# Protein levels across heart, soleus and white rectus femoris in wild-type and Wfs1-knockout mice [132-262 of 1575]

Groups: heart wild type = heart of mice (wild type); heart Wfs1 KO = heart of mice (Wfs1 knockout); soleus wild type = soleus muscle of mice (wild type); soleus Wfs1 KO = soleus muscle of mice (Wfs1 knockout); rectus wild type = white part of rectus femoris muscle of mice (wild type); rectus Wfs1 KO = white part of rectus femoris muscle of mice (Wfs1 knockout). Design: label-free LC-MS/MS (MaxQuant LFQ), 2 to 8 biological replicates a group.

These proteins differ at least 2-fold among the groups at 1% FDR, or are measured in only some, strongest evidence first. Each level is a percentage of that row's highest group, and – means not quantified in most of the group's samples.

| Gene | Accession | heart wild type | heart Wfs1 KO | soleus wild type | soleus Wfs1 KO | rectus wild type | rectus Wfs1 KO |
| --- | --- | --- | --- | --- | --- | --- | --- |
| Ndufs7 | Q9DC70 | 100 | 85 | 24 | 9 | 6 | 10 |
| Pkm | P52480 | 8 | 8 | 25 | 34 | 100 | 71 |
| Cpt1a | P97742 | 89 | 100 | – | – | 4 | 21 |
| Immt | Q8CAQ8 | 100 | 86 | 17 | 5 | 7 | 6 |
| Hspb6 | Q5EBG6 | 14 | 11 | 100 | 69 | 3 | 13 |
| Ndufc2 | Q9CQ54 | 100 | 99 | 22 | 8 | 6 | 9 |
| Ndufa9 | Q9DC69 | 99 | 100 | 21 | 7 | 7 | 10 |
| Cisd3 | B1AR13 | 100 | 93 | 7 | 2 | 6 | 10 |
| Scrn3 | Q3TMH2 | 10 | 9 | 35 | 38 | 100 | 50 |
| Ckm | P07310 | 9 | 11 | 38 | 50 | 100 | 80 |
| Coq3 | Q8BMS4 | 94 | 100 | 22 | 6 | 4 | 10 |
| Ndufa4 | Q62425 | 100 | 90 | 22 | 8 | 7 | 7 |
| Glul | P15105 | 5 | 5 | 11 | 23 | 19 | 100 |
| Lmnb1 | P14733 | 92 | 100 | – | 4 | 5 | 5 |
| Hsdl2 | Q2TPA8 | 100 | 96 | 23 | 10 | 4 | 13 |
| Hal | P35492 | 3 | 2 | 25 | 40 | 53 | 100 |
| Ndufs3 | Q9DCT2 | 100 | 99 | 27 | 10 | 7 | 10 |
| Agpat3 | Q9D517 | 25 | 33 | 100 | 11 | 3 | 5 |
| Cox6c | Q9CPQ1 | 100 | 88 | 21 | 7 | 7 | 11 |
| Nrap | Q80XB4 | 35 | 23 | 10 | 100 | 1 | 5 |
| Ndufa12 | Q7TMF3 | 92 | 100 | 26 | 6 | 6 | 7 |
| Phospho1 | Q8R2H9 | 4 | 3 | 53 | 54 | 100 | 48 |
| Cox7c | P17665 | 100 | 79 | 14 | 7 | 4 | 6 |
| Srsf2 | Q62093 | 54 | 100 | 7 | 3 | 7 | 3 |
| Rpl21 | O09167 | 100 | 87 | 3 | 6 | 9 | 3 |
| Rpl17 | Q9CPR4 | 100 | 96 | 10 | 3 | 10 | 4 |
| Ehbp1l1 | Q99MS7 | 8 | 7 | 45 | 51 | 100 | 49 |
| Atp2a1 | Q8R429 | 7 | 7 | 12 | 10 | 100 | 56 |
| Echdc2 | Q3TLP5 | 84 | 100 | 2 | 5 | 5 | 11 |
| Txnrd2 | Q9JLT4 | 100 | 96 | 11 | 10 | 5 | 12 |
| Myl1 | P05977 | 5 | 6 | 14 | 36 | 100 | 74 |
| Myh4 | Q5SX39 | 5 | 6 | 13 | 10 | 100 | 57 |
| Eno3 | P21550 | 9 | 10 | 29 | 37 | 100 | 68 |
| Ndufs2 | Q91WD5 | 100 | 98 | 25 | 7 | 7 | 10 |
| Ndufb9 | Q9CQJ8 | 100 | 97 | 27 | 9 | 6 | 12 |
| Mup1/Mup18/Mup11 | P11588 | 13 | 1 | 100 | <1 | 17 | – |
| Ndufa2 | Q9CQ75 | 100 | 96 | 30 | 14 | 8 | 13 |
| Ndufs4 | Q9CXZ1 | 100 | 88 | 18 | 3 | 3 | 3 |
| Cox7a2l | Q61387 | 100 | 97 | 17 | 4 | 3 | 5 |
| Tubb2a | Q7TMM9 | 100 | 100 | 15 | 21 | 3 | 12 |
| Ndufa5 | Q9CPP6 | 95 | 100 | 35 | 9 | 5 | 11 |
| P4hb | P09103 | 18 | 14 | 52 | 95 | 79 | 100 |
| Cox8b | P48772 | 100 | 77 | 10 | 4 | 2 | 2 |
| Ndufs6 | P52503 | 100 | 91 | 19 | 9 | 7 | 11 |
| Rpl32 | P62911 | 100 | 98 | 14 | 3 | – | 2 |
| Ndufa10 | Q99LC3 | 100 | 95 | 26 | 8 | 8 | 9 |
| Actg1 | P63260 | 97 | 100 | 11 | 17 | 7 | 9 |
| Tmod1 | P49813 | 44 | 100 | 1 | 5 | 5 | 8 |
| Abcb8 | Q9CXJ4 | 79 | 100 | 27 | 6 | 4 | 5 |
| Ndufs1 | Q91VD9 | 100 | 91 | 23 | 11 | 9 | 12 |
| Abcb10 | Q9JI39 | 99 | 100 | 25 | 2 | – | 15 |
| Tomm22 | Q9CPQ3 | 99 | 100 | 14 | 11 | – | 4 |
| Mybpc2 | Q5XKE0 | 6 | 3 | 4 | 14 | 100 | 53 |
| Myom3 | A2ABU4 | – | – | 100 | 85 | – | 1 |
| Ndufa7 | Q9Z1P6 | 100 | 83 | 26 | 8 | 8 | 10 |
| Chchd3 | Q9CRB9 | 100 | 99 | 16 | 5 | 5 | 5 |
| Ndufb4 | Q9CQC7 | 100 | 91 | 20 | 5 | 6 | 8 |
| Selenbp1/Selenbp2 | P17563 | 84 | 100 | 43 | 43 | 9 | 24 |
| Uqcrb | Q9D855 | 95 | 100 | 21 | 13 | 8 | 12 |
| Ndufs5 | Q99LY9 | 100 | 85 | 24 | 6 | 7 | 7 |
| Ppp3ca | P63328 | 10 | 12 | 26 | 48 | 100 | 78 |
| Afg3l2 | Q8JZQ2 | 100 | 86 | 15 | 8 | 3 | 9 |
| Kcna7 | Q17ST2 | 6 | 14 | 100 | 67 | 4 | 5 |
| Apoh | Q01339 | 100 | 75 | 5 | 7 | 10 | – |
| Pter | Q60866 | 9 | 10 | 84 | 100 | 87 | 61 |
| Ablim1 | Q8K4G5 | 89 | 100 | 4 | 8 | – | – |
| Ndufa13 | Q9ERS2 | 100 | 99 | 25 | 7 | 8 | 11 |
| Cap1 | P40124 | 90 | 100 | 27 | 54 | 6 | 37 |
| Sec31b | Q3TZ89 | 100 | 89 | 19 | 39 | 10 | 15 |
| Mfn1 | Q811U4 | 100 | 84 | 13 | 4 | 1 | 4 |
| Msrb2 | Q78J03 | 84 | 100 | 12 | 6 | 5 | 14 |
| Camk2a | P11798 | – | 4 | – | – | 100 | 28 |
| Coq10a | E9Q3H6 | 87 | 100 | 16 | 7 | 4 | 11 |
| Mtco2 | P00405 | 85 | 100 | 24 | 7 | 7 | 10 |
| Capzb | P47757 | 87 | 100 | 10 | 9 | 13 | 11 |
| Actn1 | Q7TPR4 | 97 | 100 | 8 | 2 | 8 | 5 |
| Rpl5 | P47962 | 100 | 87 | 4 | 5 | 5 | 3 |
| Mccc2 | Q3ULD5 | 100 | 94 | 18 | 19 | 4 | 26 |
| Acads | Q07417 | 100 | 82 | 27 | 30 | 9 | 34 |
| Ndufs8 | Q8K3J1 | 100 | 83 | 26 | 10 | 8 | 12 |
| Diablo | Q9JIQ3 | 100 | 65 | 43 | 32 | – | 4 |
| Mtnd5 | P03921 | 100 | 97 | 16 | 9 | 8 | 10 |
| Gyg1 | Q9R062 | 17 | 16 | 85 | 66 | 100 | 67 |
| Acot2 | Q9QYR9 | 96 | 100 | 38 | 53 | 11 | 32 |
| Nlrx1 | Q3TL44 | 96 | 100 | 6 | 2 | – | – |
| S100a6 | P14069 | 10 | 7 | 77 | 100 | 59 | 59 |
| Minpp1 | Q9Z2L6 | 5 | – | 24 | 15 | 100 | 38 |
| Phb1 | P67778 | 100 | 90 | 22 | 9 | 9 | 12 |
| Gys1 | Q9Z1E4 | 14 | 17 | 100 | 57 | 91 | 75 |
| Cox6a2 | P43023 | 92 | 100 | 20 | 6 | 8 | 10 |
| Arih1 | Q9Z1K5 | 8 | 8 | 51 | 57 | 100 | 49 |
| Tpi1 | P17751 | 11 | 10 | 28 | 41 | 100 | 64 |
| Ckap4 | Q8BMK4 | 100 | 28 | – | – | – | 1 |
| Nans | Q99J77 | 9 | 9 | 35 | 86 | 74 | 100 |
| Ndufv1 | Q91YT0 | 100 | 95 | 28 | 15 | 11 | 14 |
| Ppic | P30412 | 12 | 8 | 17 | 23 | 100 | 37 |
| Rpl23a | P62751 | 96 | 100 | 13 | 6 | 10 | 9 |
| Cnpy2 | Q9QXT0 | 15 | 10 | 31 | 9 | 100 | 40 |
| Myoz2 | Q9JJW5 | 95 | 100 | 7 | 5 | – | – |
| Auh | Q9JLZ3 | 100 | 98 | 4 | 5 | 3 | 8 |
| Ndufb10 | Q9DCS9 | 100 | 90 | 29 | 12 | 9 | 12 |
| Sirt2 | Q8VDQ8 | 12 | 13 | 49 | 64 | 100 | 65 |
| Pgk1 | P09411 | 11 | 11 | 28 | 46 | 100 | 73 |
| Adss1 | P28650 | 11 | 12 | 50 | 63 | 100 | 65 |
| Ank2 | Q8C8R3 | 100 | 93 | 19 | 18 | 3 | 8 |
| Ndufb5 | Q9CQH3 | 100 | 96 | 28 | 8 | 8 | 12 |
| Ddx5 | Q61656 | 90 | 100 | 2 | 12 | 4 | 21 |
| Rpl30 | P62889 | 100 | 91 | 6 | 8 | 15 | 15 |
| Micos13 | Q8R404 | 100 | 93 | 19 | 12 | 7 | 11 |
| Suclg2 | Q9Z2I8 | 98 | 100 | 27 | 33 | 16 | 15 |
| Uqcrfs1 | Q9CR68 | 100 | 88 | 21 | 13 | 10 | 14 |
| Ldha | P06151 | 7 | 8 | 14 | 24 | 100 | 67 |
| Acta1 | P68134 | 6 | 4 | 74 | 82 | 100 | 55 |
| Capza2 | P47754 | 88 | 100 | 9 | 11 | 12 | 13 |
| Sirt3 | Q8R104 | 45 | 100 | 3 | 8 | 3 | 11 |
| Rps25 | P62852 | 100 | 82 | – | 5 | 14 | 10 |
| Speg | Q62407 | 51 | 55 | <1 | 7 | 100 | 57 |
| Ndufv2 | Q9D6J6 | 100 | 98 | 27 | 13 | 11 | 12 |
| Hsd17b4 | P51660 | 75 | 100 | 13 | 22 | 4 | 20 |
| Lgals1 | P16045 | 18 | 14 | 43 | 43 | 100 | 75 |
| Ptcd3 | Q14C51 | 82 | 100 | 19 | 3 | 10 | 27 |
| Rap1gds1 | E9Q912 | 7 | 10 | 100 | 66 | 87 | 41 |
| Cox20 | Q9D7J4 | 100 | 77 | 2 | – | – | – |
| Lyrm4 | Q8K215 | 100 | 63 | 15 | 7 | 8 | 6 |
| Vdac2 | Q60930 | 100 | 97 | 21 | 9 | 15 | 12 |
| Uqcr11 | Q9CPX8 | 100 | 80 | 26 | 13 | 7 | 13 |
| Ndufa8 | Q9DCJ5 | 100 | 86 | 18 | 7 | 7 | 10 |
| Shmt2 | Q9CZN7 | 66 | 100 | 4 | 8 | 18 | 20 |
| Hsd17b8 | P50171 | 87 | 100 | 23 | 25 | 8 | 29 |
| Cryab | P23927 | 27 | 23 | 100 | 73 | 5 | 17 |
| Ufc1 | Q9CR09 | 8 | 9 | 49 | 100 | 44 | 45 |